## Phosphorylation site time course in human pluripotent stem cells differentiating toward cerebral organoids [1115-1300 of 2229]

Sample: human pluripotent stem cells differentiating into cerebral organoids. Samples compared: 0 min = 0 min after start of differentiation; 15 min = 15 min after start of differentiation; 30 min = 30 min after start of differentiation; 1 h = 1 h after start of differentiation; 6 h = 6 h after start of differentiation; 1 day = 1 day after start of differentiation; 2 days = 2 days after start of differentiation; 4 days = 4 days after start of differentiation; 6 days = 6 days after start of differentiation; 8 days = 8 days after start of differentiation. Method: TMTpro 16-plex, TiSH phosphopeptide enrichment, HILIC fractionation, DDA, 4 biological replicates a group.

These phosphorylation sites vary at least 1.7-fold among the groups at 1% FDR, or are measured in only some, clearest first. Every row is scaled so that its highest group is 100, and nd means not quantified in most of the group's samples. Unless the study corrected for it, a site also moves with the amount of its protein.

Gene	Residue	Accession	Description	0 min	15 min	30 min	1 h	6 h	1 day	2 days	4 days	6 days	8 days
DNMBP	S1258	Q6XZF7	Dynamin-binding protein	45	51	53	60	49	50	51	79	95	100
CTNND2	S461	Q9UQB3	Catenin delta-2	60	60	61	57	57	61	65	79	85	100
FAM178A	T551	A0A3B3IRS8	Protein FAM178A	97	94	93	97	89	100	85	58	60	52
DPPA4	S221	Q7L190	Developmental pluripotency-associated protein 4	95	92	96	100	92	75	64	63	62	56
NOP14	S96	P78316	Nucleolar protein 14	98	97	99	95	100	94	83	61	53	49
PAICS	S27	P22234	Bifunctional phosphoribosylaminoimidazole carboxylase/phosphoribosylaminoimidazole succinocarboxamide synthetase	100	95	93	85	99	90	95	71	58	54
RAB11FIP5	S296	Q9BXF6	Rab11 family-interacting protein 5	98	89	96	100	93	92	89	51	45	56
BAZ1B	S1342	Q9UIG0	Tyrosine-protein kinase BAZ1B	57	57	59	60	62	69	81	95	94	100
TPR	T1677	P12270	Nucleoprotein TPR	92	81	83	100	83	83	87	52	53	47
ANLN	S54	Q9NQW6	Anillin	88	98	100	100	80	77	82	60	58	48
MCC	S294	P23508	Colorectal mutant cancer protein	97	99	100	99	100	80	58	50	58	61
ZNF521	S1187	Q96K83	Zinc finger protein 521	39	41	40	40	46	72	96	100	80	87
MAP1A	T2105	P78559	Microtubule-associated protein 1A	36	37	28	34	35	52	33	46	83	100
SNPH	S49	O15079	Syntaphilin	100	79	78	87	85	54	43	42	49	65
BAIAP2L1	S331	Q9UHR4	BAR/IMD domain-containing adapter protein 2-like 1	96	98	97	97	100	88	78	67	52	60
TOP2A	S1377	P11388	DNA topoisomerase 2-alpha	86	95	100	98	88	90	87	64	53	51
FARP1	T34	Q9Y4F1	FERM, RhoGEF and pleckstrin domain-containing protein 1	54	56	51	53	52	56	70	83	86	100
WEE1	T190	P30291	Wee1-like protein kinase	91	87	90	93	94	100	87	63	60	53
MAP4	S507	P27816	Microtubule-associated protein	54	54	54	53	54	57	48	48	60	100
PHF2	S474	O75151	Lysine-specific demethylase PHF2	50	49	51	52	50	55	51	81	84	100
SHANK2	S988	H7C1X5	SH3 and multiple ankyrin repeat domains protein 2	96	95	100	97	96	82	71	60	54	57
CLASP1	S684	Q7Z460	CLIP-associating protein 1	31	32	32	36	27	29	60	69	83	100
TTF2	S883	Q9UNY4	Transcription termination factor 2	97	97	99	100	89	78	63	44	53	50
ZNF217	S662	O75362	Zinc finger protein 217	82	84	82	80	85	90	100	77	60	54
SLX9	T34	Q9NSI2	Ribosome biogenesis protein SLX9 homolog	100	93	90	86	93	85	86	59	56	50
KHDRBS1	S58	Q07666	KH domain-containing, RNA-binding, signal transduction-associated protein 1	54	54	55	57	61	60	71	92	91	100
SEMA6A	S924	Q9H2E6	Semaphorin-6A	98	91	90	100	96	74	64	48	50	60
BRAF	S429	P15056	Serine/threonine-protein kinase B-raf	50	42	48	58	47	56	68	69	87	100
CDC20	T70	Q12834	Cell division cycle protein 20 homolog	94	100	99	96	99	90	85	60	55	51
RIF1	S2161	Q5UIP0	Telomere-associated protein RIF1	100	96	98	99	97	92	89	66	57	54
CHTF18	S225	Q8WVB6	Chromosome transmission fidelity protein 18 homolog	95	94	94	94	100	86	83	59	56	50
ZMYND8	S12	Q9ULU4	MYND-type zinc finger-containing chromatin reader ZMYND8	97	100	93	91	96	88	94	63	58	48
CTNNB1	T551	P35222	Catenin beta-1	46	47	47	52	45	52	60	87	100	99
SCARF2	S718	Q96GP6	Scavenger receptor class F member 2	34	39	39	40	36	33	27	42	70	100
TCOF1	S583	Q13428	Treacle protein	93	100	99	97	91	99	93	77	60	52
RBM6	S263	P78332	RNA-binding protein 6	100	89	79	80	100	83	58	53	56	55
PRR36	S116	Q9H6K5	Proline-rich protein 36	85	83	80	80	91	99	100	60	56	72
ZFYVE21	S17	Q9BQ24	Zinc finger FYVE domain-containing protein 21	96	100	93	89	83	84	54	48	48	46
LAMTOR1	S56	Q6IAA8	Ragulator complex protein LAMTOR1	97	97	100	98	86	80	62	46	42	58
TEX10	T29	Q9NXF1	Testis-expressed protein 10	100	91	88	83	92	85	79	58	55	56
FBXO28	S344	Q9NVF7	F-box only protein 28	98	90	92	88	100	100	90	68	59	53
CRTC3	S62	Q6UUV7	CREB-regulated transcription coactivator 3	52	55	60	55	55	57	56	60	74	100
ELAVL2	S221	Q12926	ELAV-like protein	38	39	42	38	38	41	48	59	81	100
RSBN1	S91	Q5VWQ0	Round spermatid basic protein 1	49	52	55	54	52	50	63	83	99	100
TOP2B	S1400	Q02880	DNA topoisomerase 2-beta	39	44	40	42	43	45	46	73	69	100
PPFIA1	T572	Q13136	Liprin-alpha-1	45	56	63	56	52	70	66	80	100	78
DTNA	S662	Q9Y4J8	Dystrobrevin alpha	87	87	87	86	79	65	48	51	78	100
TPI1	S21	P60174	Triosephosphate isomerase	55	56	55	57	54	53	65	85	91	100
ZHX2	S719	Q9Y6X8	Zinc fingers and homeoboxes protein 2	92	100	99	91	96	69	52	51	48	54
KNOP1	S238	Q1ED39	Lysine-rich nucleolar protein 1	100	97	98	97	96	97	94	75	64	55
MELK	S505	Q14680	Maternal embryonic leucine zipper kinase	100	98	96	100	95	86	81	56	51	50
FLNA	T2336	P21333	Filamin-A	97	98	100	97	89	81	72	56	52	56
NCOA6	S1809	Q14686	Nuclear receptor coactivator 6	55	55	55	56	52	61	78	92	96	100
ROBO1	S940	Q9Y6N7	Roundabout homolog 1	38	39	40	40	39	47	100	72	59	53
PHF6	S154	Q8IWS0	PHD finger protein 6	47	51	41	46	53	63	58	86	100	90
PPA2	S316	Q9H2U2	Inorganic pyrophosphatase 2, mitochondrial	47	50	49	46	47	58	59	79	92	100
MKI67	S308	P46013	Proliferation marker protein Ki-67	89	91	92	92	97	100	98	68	60	57
NAV1	S1253	Q8NEY1	Neuron navigator 1	56	55	57	56	55	57	74	95	100	87
CRTC3	S329	Q6UUV7	CREB-regulated transcription coactivator 3	51	48	51	52	50	51	58	55	79	100
MAP7D3	S185	Q8IWC1	MAP7 domain-containing protein 3	93	100	99	91	100	94	78	55	54	52
RANBP2	T2613	P49792	E3 SUMO-protein ligase RanBP2	100	100	97	94	100	84	95	54	49	48
LARP7	S298	Q4G0J3	La-related protein 7	45	46	47	47	44	49	65	89	100	81
AFDN	S1455	P55196	Afadin	100	99	92	86	95	86	67	60	55	57
TOP2A	S1354	P11388	DNA topoisomerase 2-alpha	85	94	99	100	88	69	49	54	56	51
TCEAL4	S13	Q96EI5	Transcription elongation factor A protein-like 4	71	75	61	45	75	72	74	93	93	100
MTFR1L	S238	Q9H019	Mitochondrial fission regulator 1-like	66	56	59	57	63	66	75	99	100	94
MXRA8	S423	Q9BRK3	Matrix remodeling-associated protein 8	44	46	45	44	43	40	47	73	77	100
WDR62	S1144	O43379	WD repeat-containing protein 62	97	100	97	97	97	95	86	57	54	55
NPAT	T1350	Q14207	Protein NPAT	83	88	92	100	87	85	81	52	48	42
ZNF608	S1430	Q9ULD9	Zinc finger protein 608	63	61	60	56	59	67	94	100	88	83
NAV1	S760	Q8NEY1	Neuron navigator 1	57	63	61	58	60	65	71	91	91	100
STX12	S142	Q86Y82	Syntaxin-12	55	53	55	60	51	56	50	61	82	100
KNOP1	S265	Q1ED39	Lysine-rich nucleolar protein 1	100	99	91	77	94	88	79	62	60	48
MAGI1	S1379	Q96QZ7	Membrane-associated guanylate kinase, WW and PDZ domain-containing protein 1	95	92	96	100	94	89	76	51	52	55
RSRC2	S105	Q7L4I2	Arginine/serine-rich coiled-coil protein 2	49	50	52	54	52	56	67	72	100	99
TTF1	S64	Q15361	Transcription termination factor 1	94	86	83	95	93	93	100	66	60	46
AUTS2	T1238	Q8WXX7	Autism susceptibility gene 2 protein	89	84	82	74	100	95	85	59	51	56
KIF23	S814	Q02241	Kinesin-like protein KIF23	91	100	97	98	89	85	59	49	44	38
DNMT1	S154	P26358	DNA (cytosine-5)-methyltransferase 1	99	90	91	99	94	99	100	69	58	52
PHLDB1	S430	Q86UU1	Pleckstrin homology-like domain family B member 1	44	49	49	47	46	40	57	86	100	87
ZC3HC1	T28	Q86WB0	Nuclear-interacting partner of ALK	99	94	93	100	95	94	80	64	58	55
LBR	S101	Q14739	Delta(14)-sterol reductase LBR	57	57	57	59	62	56	54	73	82	100
HNRNPA1	S6	P09651	Heterogeneous nuclear ribonucleoprotein A1	50	49	50	49	48	47	57	83	99	100
ZBTB14	S132	O43829	Zinc finger and BTB domain-containing protein 14	56	52	55	53	49	61	60	85	84	100
KIF20B	S1588	Q96Q89	Kinesin-like protein KIF20B	93	94	100	96	91	82	75	61	57	51
PPAN	S359	Q9NQ55	Suppressor of SWI4 1 homolog	100	98	99	98	96	89	94	66	64	57
UBTF	S389	P17480	Nucleolar transcription factor 1	95	99	95	91	100	97	82	68	61	55
EPB41L1	S650	Q9H4G0	Band 4.1-like protein 1	38	42	41	40	45	60	100	76	66	68
MKI67	S2708	P46013	Proliferation marker protein Ki-67	100	88	88	98	76	76	72	48	43	47
KIAA1033	S1158	A0A087X256	WASH complex subunit 7	99	98	100	98	95	87	71	60	57	58
MYSM1	S110	Q5VVJ2	Histone H2A deubiquitinase MYSM1	96	95	96	95	95	100	82	72	55	51
HTR1A	S245	P08908	5-hydroxytryptamine receptor 1A	75	77	79	79	86	100	68	42	41	42
TJP2	S979	Q9UDY2	Tight junction protein 2	100	82	92	93	92	77	64	44	39	37
PTPN13	S2032	Q12923	Tyrosine-protein phosphatase non-receptor type 13	68	70	70	69	75	100	98	68	62	51
MTMR1	S646	Q13613	Myotubularin-related protein 1	53	60	59	53	58	63	59	79	83	100
SAFB	S619	Q15424	Scaffold attachment factor B1	48	59	54	57	52	52	64	95	100	94
MTCL1	S196	Q9Y4B5	Microtubule cross-linking factor 1	85	81	75	83	81	100	91	45	38	47
HTATSF1	S407	O43719	17S U2 SnRNP complex component HTATSF1	85	72	68	69	100	64	38	39	45	50
CLIP2	S923	Q9UDT6	CAP-Gly domain-containing linker protein 2	49	50	52	54	51	52	51	75	84	100
TOP1	S97	P11387	DNA topoisomerase 1	90	96	100	96	87	77	82	60	60	54
CEP170	S667	Q5SW79	Centrosomal protein of 170 kDa	40	39	42	40	39	47	60	55	100	87
NCOR2	S1971	Q9Y618	Nuclear receptor corepressor 2	99	98	93	94	98	100	96	69	54	51
TJP2	S130	Q9UDY2	Tight junction protein 2	100	100	97	96	94	86	62	56	52	52
L1RE1	S27	Q9UN81	LINE-1 retrotransposable element ORF1 protein	92	93	91	97	100	84	68	53	47	46
EIF2AK3	T557	Q9NZJ5	Eukaryotic translation initiation factor 2-alpha kinase 3	90	94	85	100	75	80	51	37	43	44
AFDN	S216	P55196	Afadin	42	49	50	54	47	56	56	53	77	100
FANCI	S407	Q9NVI1	Fanconi anemia group I protein	78	81	82	78	83	90	100	68	57	50
KRT18	S34	P05783	Keratin, type I cytoskeletal 18	86	98	100	99	87	82	64	58	52	52
TMEM184B	S388	Q9Y519	Transmembrane protein 184B	43	41	38	40	41	46	41	88	100	83
RAB11FIP2	S277	Q7L804	Rab11 family-interacting protein 2	39	38	38	39	41	65	73	63	83	100
CLASP2	S327	O75122	CLIP-associating protein 2	51	53	49	51	53	54	63	65	83	100
ACIN1	S825	Q9UKV3	Apoptotic chromatin condensation inducer in the nucleus	84	91	91	93	100	72	46	57	51	42
TNIK	S769	Q9UKE5	TRAF2 and NCK-interacting protein kinase	99	97	100	99	97	80	64	56	53	63
AKAP13	S1876	Q12802	A-kinase anchor protein 13	46	52	59	61	51	65	74	93	100	95
SYMPK	T1257	Q92797	Symplekin	48	53	51	50	55	64	71	92	87	100
ERCC6L	S1028	Q2NKX8	DNA excision repair protein ERCC-6-like	87	100	99	96	93	95	88	81	63	58
CCDC167	S42	Q9P0B6	Coiled-coil domain-containing protein 167	49	44	46	45	48	44	51	67	79	100
QSER1	S1211	Q2KHR3	Glutamine and serine-rich protein 1	89	100	99	92	77	90	56	56	46	50
H1-5	S2	P16401	Histone H1.5	59	59	58	57	55	52	56	85	93	100
DPYSL3	S522	Q14195	Dihydropyrimidinase-related protein 3	85	85	86	84	88	100	97	74	58	49
TP53BP2	S121	Q13625	Apoptosis-stimulating of p53 protein 2	86	87	83	79	91	96	100	67	57	56
MORC2	S725	Q9Y6X9	ATPase MORC2	100	95	97	94	92	99	96	77	67	52
RYBP	S99	Q8N488	RING1 and YY1-binding protein	95	93	96	94	92	94	100	78	59	51
TMX2	S288	Q9Y320	Thioredoxin-related transmembrane protein 2	88	96	96	100	77	71	63	53	46	44
IGSF1	S1294	Q8N6C5	Immunoglobulin superfamily member 1	87	79	86	100	80	68	61	42	36	28
FHOD1	S523	Q9Y613	FH1/FH2 domain-containing protein 1	96	100	96	91	84	78	63	56	60	63
ZYX	S281	Q15942	Zyxin	96	100	97	92	95	87	72	59	53	52
SPEN	S2159	Q96T58	Msx2-interacting protein	53	56	55	55	56	70	68	100	94	99
SKI	S343	P12755	Ski oncogene	62	57	55	54	69	74	100	89	59	42
CCP110	S170	O43303	Centriolar coiled-coil protein of 110 kDa	41	42	46	43	41	45	52	56	75	100
BUB1B	S670	O60566	Mitotic checkpoint serine/threonine-protein kinase BUB1 beta	100	100	99	98	89	77	77	50	63	54
SMARCC2	S813	Q8TAQ2	SWI/SNF complex subunit SMARCC2	43	52	50	47	49	54	53	83	82	100
SRRM2	S182	Q9UQ35	Serine/arginine repetitive matrix protein 2	100	94	94	93	85	65	43	35	84	59
LRFN4	S626	Q6PJG9	Leucine-rich repeat and fibronectin type-III domain-containing protein 4	50	52	50	55	53	57	67	71	69	100
FAT3	T4264	Q8TDW7	Protocadherin Fat 3	50	49	51	52	49	50	57	64	76	100
PHF2	T541	O75151	Lysine-specific demethylase PHF2	39	39	44	43	38	44	55	71	84	100
DTL	S478	Q9NZJ0	Denticleless protein homolog	91	90	90	96	100	97	99	71	63	52
FAM171A1	S460	Q5VUB5	Protein FAM171A1	47	46	46	43	43	50	61	61	73	100
AP3B2	S272	Q13367	AP-3 complex subunit beta-2	78	77	78	84	73	53	40	34	66	100
KAZN	S367	Q674X7	Kazrin	57	59	58	61	59	77	83	89	97	100
S100A11	S6	P31949	Protein S100-A11	99	100	95	98	85	64	51	46	52	60
DNAAF2	S773	Q9NVR5	Protein kintoun	100	93	88	87	92	83	72	56	52	50
IFT43	S78	Q96FT9	Intraflagellar transport protein 43 homolog	44	43	49	47	41	51	76	82	100	92
TJP1	T589	Q07157	Tight junction protein ZO-1	93	93	96	99	100	84	69	53	53	56
SCRIB	S1140	A0A0G2JNZ2	Protein scribble homolog	51	52	52	51	49	55	59	74	78	100
ZNF217	S407	O75362	Zinc finger protein 217	75	72	79	81	78	87	100	80	59	45
POU2F1	T276	P14859	POU domain, class 2, transcription factor 1	60	62	58	55	67	66	72	86	93	100
KRTCAP3	S214	Q53RY4	Keratinocyte-associated protein 3	91	95	100	100	86	76	54	57	55	56
NOC2L	S672	Q9Y3T9	Nucleolar complex protein 2 homolog	100	96	96	97	95	85	74	66	62	57
NAV1	S362	Q8NEY1	Neuron navigator 1	100	94	87	98	97	79	53	49	58	61
BAIAP2	S454	Q9UQB8	BAR/IMD domain-containing adapter protein 2	43	44	41	41	45	52	47	74	84	100
NCL	S619	P19338	Nucleolin	99	100	98	93	93	81	66	67	58	57
NDRG2	S332	Q9UN36	Protein NDRG2	55	52	52	56	52	49	49	40	69	100
FAM83D	S462	Q9H4H8	Protein FAM83D	100	92	82	93	97	86	88	62	53	52
KLF3	T253	P57682	Krueppel-like factor 3	57	59	56	58	65	72	89	100	96	85
IRF2BP2	S240	Q7Z5L9	Interferon regulatory factor 2-binding protein 2	54	52	53	52	58	59	59	68	99	100
DENND1A	T923	Q8TEH3	DENN domain-containing protein 1A	92	93	100	99	91	82	73	57	53	65
RIF1	S2265	Q5UIP0	Telomere-associated protein RIF1	90	100	86	88	86	84	59	48	46	46
MAP1B	T972	P46821	Microtubule-associated protein 1B	44	42	41	40	41	54	55	83	90	100
MKI67	S1861	P46013	Proliferation marker protein Ki-67	99	99	96	100	99	98	83	67	57	54
MICAL3	S977	Q7RTP6	[F-actin]-monooxygenase MICAL3	58	52	54	50	48	65	72	84	86	100
MACROH2A2	S129	Q9P0M6	Core histone macro-H2A.2	59	58	59	54	60	74	96	100	96	92
CLSPN	S83	Q9HAW4	Claspin	91	93	91	89	99	100	87	72	64	52
NHSL1	S875	Q5SYE7	NHS-like protein 1	85	100	97	93	84	83	72	51	59	82
TPI1	T28	P60174	Triosephosphate isomerase	56	56	55	57	54	53	66	82	90	100
FAM64A	S131	I3L419	Protein FAM64A	88	91	87	88	99	94	100	75	67	53
EML4	S138	Q9HC35	Echinoderm microtubule-associated protein-like 4	91	85	86	77	88	98	100	66	59	53
GLI4	S86	P10075	Zinc finger protein GLI4	56	56	55	58	51	57	59	87	100	92
VDAC2	S115	P45880	Non-selective voltage-gated ion channel VDAC2	97	96	100	97	88	80	63	62	56	55
LRRFIP1	S714	Q32MZ4	Leucine-rich repeat flightless-interacting protein 1	93	88	100	95	82	69	62	55	52	57
PHACTR4	S628	Q8IZ21	Phosphatase and actin regulator 4	47	48	50	52	47	51	60	80	100	94
PPP1R18	S224	Q6NYC8	Phostensin	53	52	52	51	52	59	62	76	84	100
EXOC2	S432	Q96KP1	Exocyst complex component 2	48	49	53	60	55	51	61	90	100	93
DLG5	S1795	Q8TDM6	Disks large homolog 5	50	52	51	56	56	64	62	79	100	94
EXOSC10	T846	Q01780	Exosome complex component 10	100	96	98	82	90	88	79	60	51	45
DLGAP1	T430	O14490	Disks large-associated protein 1	93	94	100	99	85	92	76	58	49	55
MASTL	S370	Q96GX5	Serine/threonine-protein kinase greatwall	100	96	93	94	97	99	85	68	56	50
RBMX	S352	P38159	RNA-binding motif protein, X chromosome	58	71	77	78	66	64	71	95	92	100
TMEM106B	S33	Q9NUM4	Transmembrane protein 106B	96	100	98	97	84	62	52	53	58	61
MARCKS	S63	P29966	Myristoylated alanine-rich C-kinase substrate	46	45	45	44	44	48	41	51	74	100
PKM	S37	P14618	Pyruvate kinase PKM	59	51	57	59	56	52	51	75	89	100
PTPN13	S240	Q12923	Tyrosine-protein phosphatase non-receptor type 13	61	58	59	58	65	82	100	84	76	66
PALLD	S893	Q8WX93	Palladin	43	43	45	50	42	54	64	77	100	63
SERBP1	S234	Q8NC51	SERPINE1 mRNA-binding protein 1	96	100	98	92	92	100	88	64	55	51
MIS18BP1	S761	Q6P0N0	Mis18-binding protein 1	100	95	99	89	89	83	83	58	52	51
CIT	S582	O14578	Citron Rho-interacting kinase	88	86	87	88	82	88	100	58	45	53